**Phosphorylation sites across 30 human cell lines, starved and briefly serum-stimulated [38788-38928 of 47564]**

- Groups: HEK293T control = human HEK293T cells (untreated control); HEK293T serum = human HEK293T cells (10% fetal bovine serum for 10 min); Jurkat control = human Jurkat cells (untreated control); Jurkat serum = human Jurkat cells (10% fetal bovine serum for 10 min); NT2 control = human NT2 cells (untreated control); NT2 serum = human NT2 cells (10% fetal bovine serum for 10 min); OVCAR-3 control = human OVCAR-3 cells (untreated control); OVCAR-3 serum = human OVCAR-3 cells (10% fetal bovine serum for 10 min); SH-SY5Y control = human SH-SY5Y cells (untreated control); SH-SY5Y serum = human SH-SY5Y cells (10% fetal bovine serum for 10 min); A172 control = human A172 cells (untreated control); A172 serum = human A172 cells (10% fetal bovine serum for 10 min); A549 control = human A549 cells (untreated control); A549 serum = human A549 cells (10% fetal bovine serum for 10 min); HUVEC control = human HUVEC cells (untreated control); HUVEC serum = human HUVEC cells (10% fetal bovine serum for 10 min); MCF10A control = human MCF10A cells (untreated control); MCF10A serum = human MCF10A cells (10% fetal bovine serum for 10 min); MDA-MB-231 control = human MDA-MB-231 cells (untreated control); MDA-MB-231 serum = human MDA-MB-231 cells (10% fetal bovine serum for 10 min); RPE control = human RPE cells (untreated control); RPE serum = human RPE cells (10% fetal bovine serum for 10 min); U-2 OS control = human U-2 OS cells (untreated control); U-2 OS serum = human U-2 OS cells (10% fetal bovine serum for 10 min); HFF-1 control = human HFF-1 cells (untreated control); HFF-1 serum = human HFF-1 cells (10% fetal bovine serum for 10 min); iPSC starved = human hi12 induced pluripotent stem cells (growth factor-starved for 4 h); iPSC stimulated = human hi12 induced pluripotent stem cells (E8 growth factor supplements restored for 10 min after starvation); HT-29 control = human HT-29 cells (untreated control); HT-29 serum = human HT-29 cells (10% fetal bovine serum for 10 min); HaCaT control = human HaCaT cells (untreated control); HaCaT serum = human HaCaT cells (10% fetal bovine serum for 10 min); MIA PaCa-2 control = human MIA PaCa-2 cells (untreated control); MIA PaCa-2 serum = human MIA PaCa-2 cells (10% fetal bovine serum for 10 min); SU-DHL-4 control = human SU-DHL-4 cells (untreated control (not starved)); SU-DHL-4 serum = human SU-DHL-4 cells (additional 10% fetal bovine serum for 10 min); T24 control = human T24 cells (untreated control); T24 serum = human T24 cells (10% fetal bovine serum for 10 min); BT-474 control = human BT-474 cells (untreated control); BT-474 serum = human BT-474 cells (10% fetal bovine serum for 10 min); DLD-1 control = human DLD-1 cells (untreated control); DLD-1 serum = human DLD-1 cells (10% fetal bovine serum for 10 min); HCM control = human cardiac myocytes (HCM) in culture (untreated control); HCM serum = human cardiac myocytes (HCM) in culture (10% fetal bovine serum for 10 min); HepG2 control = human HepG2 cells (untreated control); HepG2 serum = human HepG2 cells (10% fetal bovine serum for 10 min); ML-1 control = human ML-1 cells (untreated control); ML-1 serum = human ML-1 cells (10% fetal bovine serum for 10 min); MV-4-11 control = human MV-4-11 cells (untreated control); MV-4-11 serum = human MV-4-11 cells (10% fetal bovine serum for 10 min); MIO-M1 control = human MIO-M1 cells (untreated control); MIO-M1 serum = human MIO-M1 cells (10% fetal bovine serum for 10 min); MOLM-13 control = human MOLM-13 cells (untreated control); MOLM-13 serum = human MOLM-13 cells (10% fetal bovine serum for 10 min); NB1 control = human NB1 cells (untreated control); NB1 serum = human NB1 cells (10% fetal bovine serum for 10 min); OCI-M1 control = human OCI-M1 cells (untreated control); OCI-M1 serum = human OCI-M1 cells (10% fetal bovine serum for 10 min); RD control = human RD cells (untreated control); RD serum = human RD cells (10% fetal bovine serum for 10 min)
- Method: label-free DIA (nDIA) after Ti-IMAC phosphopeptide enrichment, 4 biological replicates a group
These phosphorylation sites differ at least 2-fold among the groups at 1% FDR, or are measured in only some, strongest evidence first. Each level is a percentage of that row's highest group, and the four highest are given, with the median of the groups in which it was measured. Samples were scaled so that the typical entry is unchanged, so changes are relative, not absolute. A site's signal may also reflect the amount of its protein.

| gene name | residue | accession | protein name | levels |
| --- | --- | --- | --- | --- |
| CDC42BPA | S989 | Q5VT25 | Serine/threonine-protein kinase MRCK alpha | OCI-M1 control (100), SH-SY5Y serum (70), OCI-M1 serum (48), SH-SY5Y control (47), median of 8 (37) |
| JUNB | T129 | P17275 | Transcription factor JunB | MOLM-13 serum (100), MOLM-13 control (67), OVCAR-3 control (8), OVCAR-3 serum (6) |
| EHD3 | S349 | Q9NZN3 | EH domain-containing protein 3 | HFF-1 control (100), HFF-1 serum (61), MIO-M1 serum (58), MIO-M1 control (57), median of 8 (25) |
| ERCC6 | S1189 | Q03468 | DNA excision repair protein ERCC-6 | HaCaT serum (100), OVCAR-3 serum (64), HaCaT control (14), OVCAR-3 control (7), median of 6 (7) |
| BAZ2B | T691 | Q9UIF8 | Bromodomain adjacent to zinc finger domain protein 2B | U-2 OS serum (100), U-2 OS control (3) |
| ARFGAP2 | T350 | Q8N6H7 | ADP-ribosylation factor GTPase-activating protein 2 | OVCAR-3 serum (100), MOLM-13 serum (44), A172 serum (32), MOLM-13 control (25), median of 8 (10) |
| CDKN2AIP | S389 | Q9NXV6 | CDKN2A-interacting protein | ML-1 serum (100), RD control (63), RD serum (58), ML-1 control (41), median of 6 (41) |
| PABIR1 | S267 | Q96E09 | PPP2R1A-PPP2R2A-interacting phosphatase regulator 1 | U-2 OS serum (100), MDA-MB-231 control (90), OCI-M1 serum (90), MDA-MB-231 serum (84), median of 12 (74) |
| EXPH5 | S991 | Q8NEV8 | Exophilin-5 | BT-474 control (100), HT-29 control (95), HT-29 serum (39), BT-474 serum (22), median of 6 (22) |
| MSH2 | S921 | P43246 | DNA mismatch repair protein Msh2 | SU-DHL-4 control (100), SU-DHL-4 serum (68), OCI-M1 control (30), OCI-M1 serum (29), median of 6 (29) |
| GNPAT | S345 | O15228 | Dihydroxyacetone phosphate acyltransferase | HepG2 serum (100), HEK293T control (21), HEK293T serum (9), HepG2 control (4) |
| CDC45 | S403 | O75419 | Cell division control protein 45 homolog | SU-DHL-4 control (100), SU-DHL-4 serum (50), OCI-M1 serum (9), OCI-M1 control (6) |
| NFIB | S211 | O00712 | Nuclear factor 1 B-type | OVCAR-3 serum (100), OVCAR-3 control (99), T24 serum (20), T24 control (12), median of 6 (12) |
| POU3F1 | S326 | Q03052 | POU domain, class 3, transcription factor 1 | NT2 serum (100), NT2 control (44), iPSC stimulated (17), iPSC starved (11) |
| CROCC | S1614 | Q5TZA2 | Rootletin | HUVEC control (100), HUVEC serum (4) |
| MAGI3 | T597 | Q5TCQ9 | Membrane-associated guanylate kinase, WW and PDZ domain-containing protein 3 | HEK293T control (100), HEK293T serum (90), SH-SY5Y control (55), SH-SY5Y serum (39), median of 6 (39) |
| YBX2 | T57 | Q9Y2T7 | Y-box-binding protein 2 | SH-SY5Y serum (100), SH-SY5Y control (81), OVCAR-3 control (35), iPSC starved (17), median of 6 (17) |
| CXXC5 | S80 | Q7LFL8 | CXXC-type zinc finger protein 5 | ML-1 serum (100), ML-1 control (71), HFF-1 serum (67), OVCAR-3 control (31), median of 8 (25) |
| BORA | S59 | Q6PGQ7 | Protein aurora borealis | iPSC stimulated (100), iPSC starved (49), MOLM-13 control (37), MOLM-13 serum (24), median of 6 (24) |
| PGK1 | T394 | P00558 | Phosphoglycerate kinase 1 | MV-4-11 serum (100), MV-4-11 control (70), MCF10A serum (47), SU-DHL-4 control (41), median of 8 (17) |
| CLK2 | S98 | P49760 | Dual specificity protein kinase CLK2 | NT2 serum (100), iPSC stimulated (64), U-2 OS serum (51), A172 serum (44), median of 8 (26) |
| ZMYND8 | S1119 | Q9ULU4 | MYND-type zinc finger-containing chromatin reader ZMYND8 | NT2 control (100), NT2 serum (76), SH-SY5Y serum (40), SH-SY5Y control (37), median of 8 (36) |
| PLEKHH1 | S263 | Q9ULM0 | Pleckstrin homology domain-containing family H member 1 | iPSC stimulated (100), iPSC starved (94), NT2 control (29), BT-474 control (25), median of 10 (22) |
| RUSC2 | S1201 | Q8N2Y8 | AP-4 complex accessory subunit RUSC2 | NB1 control (100), NB1 serum (90), HUVEC serum (53), HUVEC control (53), median of 10 (16) |
| RBM15 | S604 | Q96T37 | RNA-binding protein 15 | HEK293T serum (100), U-2 OS control (71), HEK293T control (57), U-2 OS serum (56), median of 8 (45) |
| CLMP | S367 | Q9H6B4 | CXADR-like membrane protein | HCM serum (100), HCM control (2) |
| SHROOM3 | S741 | Q8TF72 | Protein Shroom3 | BT-474 control (100), BT-474 serum (87), DLD-1 serum (7), DLD-1 control (4) |
| IBTK | T1177 | Q9P2D0 | Inhibitor of Bruton tyrosine kinase | HEK293T control (100), DLD-1 control (66), DLD-1 serum (57), HEK293T serum (29), median of 6 (29) |
| ESYT2 | S556 | A0FGR8 | Extended synaptotagmin-2 | MOLM-13 control (100), MOLM-13 serum (71), MDA-MB-231 serum (33), MDA-MB-231 control (16), median of 10 (15) |
| ETFA | S192 | P13804 | Electron transfer flavoprotein subunit alpha, mitochondrial | OCI-M1 control (100), OCI-M1 serum (82), DLD-1 control (73), DLD-1 serum (56), median of 8 (34) |
| TENM3 | T24 | Q9P273 | Teneurin-3 | MIO-M1 serum (100), OVCAR-3 control (94), OVCAR-3 serum (91), A172 serum (77), median of 16 (22) |
| NONO | S149 | Q15233 | Non-POU domain-containing octamer-binding protein | SU-DHL-4 control (100), SU-DHL-4 serum (81), HepG2 control (17), MOLM-13 control (14), median of 6 (14) |
| ARID5B | S510 | Q14865 | AT-rich interactive domain-containing protein 5B | NT2 control (100), NT2 serum (24), HEK293T serum (13), Jurkat control (12), median of 8 (9) |
| PEAK1 | T852 and/or S854 | Q9H792 | Inactive tyrosine-protein kinase PEAK1 | OVCAR-3 control (100), OVCAR-3 serum (91), SH-SY5Y control (57), A172 control (55), median of 16 (32) |
| NFIX | S336 | Q14938 | Nuclear factor 1 X-type | MIO-M1 serum (100), U-2 OS serum (12), MIO-M1 control (10), U-2 OS control (3) |
| RANBP3 | T363 | Q9H6Z4 | Ran-binding protein 3 | OVCAR-3 control (100), Jurkat control (88), OVCAR-3 serum (51), HEK293T control (45), median of 8 (25) |
| USP28 | S550 | Q96RU2 | Ubiquitin carboxyl-terminal hydrolase 28 | OCI-M1 control (100), OCI-M1 serum (89), NT2 control (13), NT2 serum (5) |
| PIMREG | S45 | Q9BSJ6 | Protein PIMREG | MIO-M1 control (100), iPSC stimulated (88), MIO-M1 serum (66), HT-29 serum (37), median of 14 (22) |
| COQ8A | S136 | Q8NI60 | Atypical kinase COQ8A, mitochondrial | HEK293T control (100), MIA PaCa-2 control (53), HT-29 control (17), MOLM-13 control (12), median of 10 (7) |
| PDCD6IP | S575 | Q8WUM4 | Programmed cell death 6-interacting protein | MOLM-13 serum (100), MOLM-13 control (84), MCF10A control (73), RD control (71), median of 20 (44) |
| DSN1 | S68 | Q9H410 | Kinetochore-associated protein DSN1 homolog | T24 serum (100), T24 control (22), Jurkat control (16), Jurkat serum (4) |
| TNIK | S701 | Q9UKE5 | TRAF2 and NCK-interacting protein kinase | MCF10A control (100), HT-29 control (35), HT-29 serum (24), MCF10A serum (24), median of 6 (24) |
| NEK9 | T877 | Q8TD19 | Serine/threonine-protein kinase Nek9 | HCM control (100), HCM serum (71), HFF-1 serum (57), OCI-M1 control (30), median of 16 (12) |
| VAMP3 | T18 | Q15836 | Vesicle-associated membrane protein 3 | HCM control (100), HCM serum (70), HepG2 serum (58), ML-1 control (56), median of 12 (26) |
| NKX2-6 | S37 | A6NCS4 | Homeobox protein Nkx-2.6 | Jurkat serum (100), Jurkat control (93), NT2 serum (9), NT2 control (5) |
| HEXD | T193 | Q8WVB3 | Hexosaminidase D | MCF10A control (100), MCF10A serum (95), HEK293T control (8), HEK293T serum (5) |
| PCM1 | S1187 | Q15154 | Pericentriolar material 1 protein | HepG2 serum (100), HepG2 control (89), NB1 serum (79), A549 control (76), median of 18 (56) |
| ZFC3H1 | S121 | O60293 | Zinc finger C3H1 domain-containing protein | U-2 OS serum (100), U-2 OS control (3) |
| PRKAG2 | S117 | Q9UGJ0 | 5'-AMP-activated protein kinase subunit gamma-2 | HEK293T control (100), HEK293T serum (93), MOLM-13 control (89), MOLM-13 serum (84), median of 16 (47) |
| GAPDH | S312 | P04406 | Glyceraldehyde-3-phosphate dehydrogenase | A549 control (100), RPE control (58), A172 control (43), A549 serum (40), median of 18 (23) |
| PDE1C | S488 | Q14123 | Dual specificity calcium/calmodulin-dependent 3',5'-cyclic nucleotide phosphodiesterase 1C | MIO-M1 serum (100), A172 serum (89), A172 control (81), MIO-M1 control (74), median of 10 (38) |
| MAST3 | S56 | O60307 | Microtubule-associated serine/threonine-protein kinase 3 | SU-DHL-4 control (100), MCF10A control (31), MCF10A serum (20), RD control (17), median of 6 (17) |
| CAMSAP2 | T1308 | Q08AD1 | Calmodulin-regulated spectrin-associated protein 2 | NB1 control (100), NB1 serum (98), A172 control (48), A172 serum (38), median of 6 (38) |
| PAK1 | S402 | Q13153 | Serine/threonine-protein kinase PAK 1 | NT2 control (100), OVCAR-3 control (94), NT2 serum (90), iPSC stimulated (87), median of 8 (73) |
| FMN1 | S530 | Q68DA7 | Formin-1 | NB1 control (100), NB1 serum (55), MIO-M1 serum (5), MIO-M1 control (4) |
| NPHP4 | S868 | O75161 | Nephrocystin-4 | ML-1 control (100), OVCAR-3 control (97), ML-1 serum (74), OVCAR-3 serum (59), median of 6 (59) |
| DNAJC1 | S388 | Q96KC8 | DnaJ homolog subfamily C member 1 | RPE serum (100), RPE control (4) |
| CCDC88C | S1603 | Q9P219 | Protein Daple | NB1 control (100), NB1 serum (3) |
| IMMT | S518 | Q16891 | MICOS complex subunit MIC60 | MOLM-13 control (100), MOLM-13 serum (92), ML-1 serum (19), ML-1 control (12), median of 8 (9) |
| RC3H1 | Y928 | Q5TC82 | Roquin-1 | U-2 OS serum (100), U-2 OS control (33), RPE serum (8), RPE control (4) |
| CPT1C | T294 | Q8TCG5 | Palmitoyl thioesterase CPT1C | HepG2 control (100), RD control (98), DLD-1 control (83), HepG2 serum (52), median of 6 (52) |
| CBL | Y371 | P22681 | E3 ubiquitin-protein ligase CBL | MV-4-11 control (100), MV-4-11 serum (60), MOLM-13 control (36), MOLM-13 serum (4) |
| RASA4B | T756 | C9J798 | Ras GTPase-activating protein 4B | SU-DHL-4 serum (100), SU-DHL-4 control (54), A172 serum (9), A172 control (3) |
| TFEB | S133 | P19484 | Transcription factor EB | HT-29 control (100), HT-29 serum (3) |
| ZEB1 | Y843 | P37275 | Zinc finger E-box-binding homeobox 1 | HCM control (100), NB1 control (22), NB1 serum (12), HCM serum (8), median of 6 (8) |
| PRP4K | T439 | Q13523 | Serine/threonine-protein kinase PRP4 homolog | U-2 OS serum (100), U-2 OS control (4) |
| HM13 | S64 | Q8TCT9 | Signal peptide peptidase | SH-SY5Y control (100), ML-1 serum (98), OCI-M1 control (84), OCI-M1 serum (77), median of 16 (58) |
| PATJ | T1508 | Q8NI35 | InaD-like protein | BT-474 control (100), DLD-1 control (78), HaCaT serum (72), HaCaT control (68), median of 12 (52) |
| FNBP4 | S499 | Q8N3X1 | Formin-binding protein 4 | T24 serum (100), T24 control (90), SU-DHL-4 serum (53), Jurkat control (25), median of 10 (21) |
| CEP55 | S396 | Q53EZ4 | Centrosomal protein of 55 kDa | SU-DHL-4 control (100), MIO-M1 serum (94), Jurkat serum (89), SU-DHL-4 serum (64), median of 14 (36) |
| CELSR3 | S3200 | Q9NYQ7 | Cadherin EGF LAG seven-pass G-type receptor 3 | HT-29 serum (100), HT-29 control (25), SH-SY5Y control (23), NT2 control (14), median of 10 (11) |
| HIVEP3 | T892 | Q5T1R4 | Transcription factor HIVEP3 | ML-1 control (100), ML-1 serum (2) |
| CGN | S865 | Q9P2M7 | Cingulin | MCF10A control (100), MCF10A serum (4), MIA PaCa-2 serum (3), MIA PaCa-2 control (3) |
| ASGR1 | S104 | P07306 | Asialoglycoprotein receptor 1 | HepG2 control (100), HepG2 serum (54), HT-29 control (22), HT-29 serum (6) |
| DMD | S3621 | P11532 | Dystrophin | OVCAR-3 control (100), RPE serum (91), T24 serum (54), HEK293T control (51), median of 10 (42) |
| AKT3 | Y473 | Q9Y243 | RAC-gamma serine/threonine-protein kinase | NB1 control (100), NB1 serum (78), HUVEC control (39), HUVEC serum (23), median of 6 (23) |
| PEX5 | S58 | P50542 | Peroxisomal targeting signal 1 receptor | MOLM-13 control (100), SU-DHL-4 serum (87), Jurkat serum (84), MOLM-13 serum (75), median of 18 (40) |
| PLCE1 | S1688 | Q9P212 | 1-phosphatidylinositol 4,5-bisphosphate phosphodiesterase epsilon-1 | ML-1 serum (100), A549 serum (65), OVCAR-3 serum (65), A549 control (27), median of 8 (21) |
| PHC1 | S706 | P78364 | Polyhomeotic-like protein 1 | iPSC stimulated (100), iPSC starved (82), OCI-M1 serum (42), OCI-M1 control (35), median of 6 (35) |
| HCN4 | S1089 | Q9Y3Q4 | Potassium/sodium hyperpolarization-activated cyclic nucleotide-gated channel 4 | NT2 control (100), NB1 control (67), iPSC starved (22), NT2 serum (20), median of 6 (20) |
| OSBPL1A | T496 | Q9BXW6 | Oxysterol-binding protein-related protein 1 | iPSC stimulated (100), HCM serum (70), RPE control (32), RPE serum (30), median of 8 (27) |
| RASL12 | S190 | Q9NYN1 | Ras-like protein family member 12 | HFF-1 serum (100), HFF-1 control (20), iPSC stimulated (18), NT2 control (12), median of 8 (12) |
| DHX38 | T1221 | Q92620 | Pre-mRNA-splicing factor ATP-dependent RNA helicase PRP16 | OVCAR-3 serum (100), OVCAR-3 control (74), T24 serum (57), SH-SY5Y control (38), median of 16 (32) |
| NECTIN2 | S520 | Q92692 | Nectin-2 | A549 serum (100), HEK293T control (44), U-2 OS serum (36), A549 control (5), median of 6 (5) |
| SETX | S1686 | Q7Z333 | Probable helicase senataxin | DLD-1 control (100), DLD-1 serum (2) |
| ZMYM4 | S882 | Q5VZL5 | Zinc finger MYM-type protein 4 | RD control (100), RD serum (96), MCF10A serum (83), SU-DHL-4 serum (80), median of 12 (43) |
| PRICKLE1 | S800 | Q96MT3 | Prickle-like protein 1 | iPSC stimulated (100), U-2 OS serum (46), U-2 OS control (20), iPSC starved (2) |
| CBLB | S476 | Q13191 | E3 ubiquitin-protein ligase CBL-B | OVCAR-3 serum (100), OVCAR-3 control (74), A172 control (47), T24 serum (35), median of 10 (25) |
| IQGAP2 | T1269 | Q13576 | Ras GTPase-activating-like protein IQGAP2 | MV-4-11 control (100), MV-4-11 serum (84), Jurkat control (8), Jurkat serum (5) |
| DGCR8 | T371 | Q8WYQ5 | Microprocessor complex subunit DGCR8 | SU-DHL-4 serum (100), MIA PaCa-2 control (48), Jurkat control (32), SU-DHL-4 control (21), median of 6 (21) |
| FLOT1 | T387 | O75955 | Flotillin-1 | SU-DHL-4 control (100), HepG2 serum (91), iPSC starved (85), iPSC stimulated (85), median of 8 (74) |
| RAI14 | S414 | Q9P0K7 | Ankycorbin | T24 serum (100), OVCAR-3 serum (84), T24 control (62), iPSC stimulated (60), median of 8 (44) |
| RPRD2 | S798 | Q5VT52 | Regulation of nuclear pre-mRNA domain-containing protein 2 | MCF10A control (100), NB1 serum (98), NB1 control (98), HEK293T serum (86), median of 60 (48) |
| MYBBP1A | T1190 | Q9BQG0 | Myb-binding protein 1A | MOLM-13 serum (100), MOLM-13 control (92), OCI-M1 serum (62), OCI-M1 control (39), median of 6 (39) |
| ANAPC1 | S386 | Q9H1A4 | Anaphase-promoting complex subunit 1 | MOLM-13 control (100), MOLM-13 serum (5) |
| ADAM17 | T787 | P78536 | Disintegrin and metalloproteinase domain-containing protein 17 | MCF10A control (100), MCF10A serum (2) |
| BARD1 | S344 | Q99728 | BRCA1-associated RING domain protein 1 | NT2 serum (100), Jurkat serum (96), Jurkat control (89), T24 control (85), median of 10 (54) |
| CPSF4 | S231 | O95639 | Cleavage and polyadenylation specificity factor subunit 4 | iPSC stimulated (100), Jurkat serum (96), iPSC starved (90), OCI-M1 control (84), median of 8 (59) |
| SOWAHB | S450 | A6NEL2 | Ankyrin repeat domain-containing protein SOWAHB | HT-29 control (100), HT-29 serum (98), OVCAR-3 control (48), OVCAR-3 serum (32), median of 8 (29) |
| SCN9A | S691 | Q15858 | Sodium channel protein type 9 subunit alpha | RD control (100), RD serum (59), HFF-1 control (13), HFF-1 serum (3) |
| EIF3A | S1198 | Q14152 | Eukaryotic translation initiation factor 3 subunit A | HaCaT control (100), HaCaT serum (4) |
| WASHC2C | S539 | Q9Y4E1 | WASH complex subunit 2C | MV-4-11 serum (100), A172 control (70), A549 control (62), MDA-MB-231 serum (47), median of 24 (22) |
| DLG5 | S1552 | Q8TDM6 | Disks large homolog 5 | RPE control (100), RPE serum (71), MCF10A serum (58), RD serum (19), median of 6 (19) |
| GRIP1 | S398 | Q9Y3R0 | Glutamate receptor-interacting protein 1 | MCF10A serum (100), MCF10A control (8), ML-1 control (6), ML-1 serum (3) |
| EPS8L3 | S231 | Q8TE67 | Epidermal growth factor receptor kinase substrate 8-like protein 3 | HepG2 serum (100), DLD-1 serum (91), HepG2 control (89), DLD-1 control (85), median of 8 (27) |
| SYTL2 | S278 | Q9HCH5 | Synaptotagmin-like protein 2 | HaCaT control (100), HaCaT serum (86), HT-29 control (32), HT-29 serum (20), median of 6 (20) |
| KIF14 | S1573 | Q15058 | Kinesin-like protein KIF14 | NB1 control (100), NB1 serum (84), HCM serum (83), HCM control (79), median of 6 (79) |
| WBP1L | S199 | Q9NX94 | WW domain binding protein 1-like | HUVEC control (100), HUVEC serum (91), RPE control (36), RPE serum (10) |
| RIPOR1 | S40 | Q6ZS17 | Rho family-interacting cell polarization regulator 1 | RD control (100), RD serum (88), DLD-1 control (80), DLD-1 serum (61), median of 14 (44) |
| CHMP7 | S86 | Q8WUX9 | Charged multivesicular body protein 7 | SU-DHL-4 control (100), SU-DHL-4 serum (78), MOLM-13 control (59), MOLM-13 serum (57), median of 10 (18) |
| NCKIPSD | T251 | Q9NZQ3 | NCK-interacting protein with SH3 domain | MIO-M1 serum (100), OVCAR-3 serum (22), MIO-M1 control (6), OVCAR-3 control (4) |
| NBEAL2 | S1384 | Q6ZNJ1 | Neurobeachin-like protein 2 | HUVEC control (100), HUVEC serum (5) |
| ALDH1A1 | T424 | P00352 | Aldehyde dehydrogenase 1A1 | A549 control (100), A549 serum (84), HFF-1 serum (14), HFF-1 control (13) |
| MYO1G | T477 | B0I1T2 | Unconventional myosin-Ig | MV-4-11 serum (100), MV-4-11 control (96), MOLM-13 control (11), MOLM-13 serum (10) |
| ZC3H13 | S110 | Q5T200 | Zinc finger CCCH domain-containing protein 13 | SU-DHL-4 control (100), HaCaT control (85), HaCaT serum (83), SU-DHL-4 serum (59), median of 6 (59) |
| PRMT3 | S77 | O60678 | Protein arginine N-methyltransferase 3 | A172 serum (100), A172 control (45), iPSC stimulated (35), iPSC starved (27), median of 8 (19) |
| RMDN3 | S50 | Q96TC7 | Regulator of microtubule dynamics protein 3 | T24 serum (100), ML-1 control (87), ML-1 serum (68), MIA PaCa-2 control (33), median of 10 (12) |
| FRS2 | Y471 | Q8WU20 | Fibroblast growth factor receptor substrate 2 | HCM control (100), NB1 control (66), NB1 serum (54), HCM serum (3) |
| ERCC6 | S35 | Q03468 | DNA excision repair protein ERCC-6 | RPE serum (100), RPE control (76), U-2 OS serum (66), U-2 OS control (19), median of 8 (13) |
| HDGF | S206 | P51858 | Hepatoma-derived growth factor | MIA PaCa-2 serum (100), MIA PaCa-2 control (3) |
| UPF1 | S925 | Q92900 | Regulator of nonsense transcripts 1 | RD control (100), RD serum (91), NT2 serum (64), MIO-M1 control (49), median of 16 (22) |
| SYVN1 | S613 | Q86TM6 | E3 ubiquitin-protein ligase synoviolin | HaCaT control (100), T24 serum (53), HaCaT serum (52), T24 control (39), median of 12 (33) |
| FILIP1 | S619 | Q7Z7B0 | Filamin-A-interacting protein 1 | OVCAR-3 serum (100), RD serum (10), OVCAR-3 control (7), RD control (7) |
| EPB41L3 | S877 | Q9Y2J2 | Band 4.1-like protein 3 | U-2 OS serum (100), U-2 OS control (40), HEK293T serum (18), ML-1 serum (13), median of 6 (13) |
| ATG2A | S1266 | Q2TAZ0 | Autophagy-related protein 2 homolog A | MV-4-11 control (100), MV-4-11 serum (3) |
| KIF12 | S638 | Q96FN5 | Kinesin-like protein KIF12 | HT-29 serum (100), HT-29 control (78), A549 serum (11), A549 control (6) |
| LAMTOR1 | S73 | Q6IAA8 | Ragulator complex protein LAMTOR1 | A172 serum (100), iPSC stimulated (68), U-2 OS serum (55), OCI-M1 serum (53), median of 14 (37) |
| ZYX | S278 | Q15942 | Zyxin | iPSC starved (100), iPSC stimulated (4) |
| VCP | S13 | P55072 | Transitional endoplasmic reticulum ATPase | HUVEC control (100), HUVEC serum (87), BT-474 serum (18), BT-474 control (3) |
| TARBP2 | S2 | Q15633 | RISC-loading complex subunit TARBP2 | RD control (100), RD serum (79), Jurkat serum (76), Jurkat control (59), median of 12 (29) |
| DOP1B | S721 | Q9Y3R5 | Protein DOP1B | Jurkat control (100), T24 serum (55), MIA PaCa-2 serum (54), MIA PaCa-2 control (46), median of 6 (46) |
| KALRN | S1713 | O60229 | Kalirin | ML-1 control (100), ML-1 serum (3) |
| RRM2B | Y124 | Q7LG56 | Ribonucleoside-diphosphate reductase subunit M2 B | HepG2 serum (100), HepG2 control (94), Jurkat serum (63), HT-29 control (33), median of 6 (33) |
| TFPT | S188 | P0C1Z6 | TCF3 fusion partner | OVCAR-3 control (100), OVCAR-3 serum (75), Jurkat serum (38), Jurkat control (24), median of 6 (24) |
| ATP8A2 | S24 | Q9NTI2 | Phospholipid-transporting ATPase IB | NB1 serum (100), NB1 control (85), iPSC stimulated (41), iPSC starved (38), median of 6 (38) |
| ERP29 | S244 | P30040 | Endoplasmic reticulum resident protein 29 | MOLM-13 control (100), MOLM-13 serum (58), NT2 serum (44), U-2 OS control (28), median of 8 (21) |
| HEATR5A | S1255 | Q86XA9 | HEAT repeat-containing protein 5A | HepG2 serum (100), HUVEC serum (99), HUVEC control (89), HFF-1 serum (88), median of 14 (62) |
| CABLES1 | S418 | Q8TDN4 | CDK5 and ABL1 enzyme substrate 1 | HCM serum (100), DLD-1 serum (24), T24 serum (23), HT-29 serum (23), median of 8 (10) |
| OFD1 | S745 | O75665 | Centriole and centriolar satellite protein OFD1 | MOLM-13 serum (100), MDA-MB-231 serum (67), SU-DHL-4 serum (54), MIO-M1 serum (47), median of 14 (12) |
| UIMC1 | S205 | Q96RL1 | BRCA1-A complex subunit RAP80 | ML-1 control (100), ML-1 serum (4) |
| FIGN | S424 | Q5HY92 | Fidgetin | RD serum (100), RD control (79), U-2 OS serum (17), OVCAR-3 serum (15), median of 6 (15) |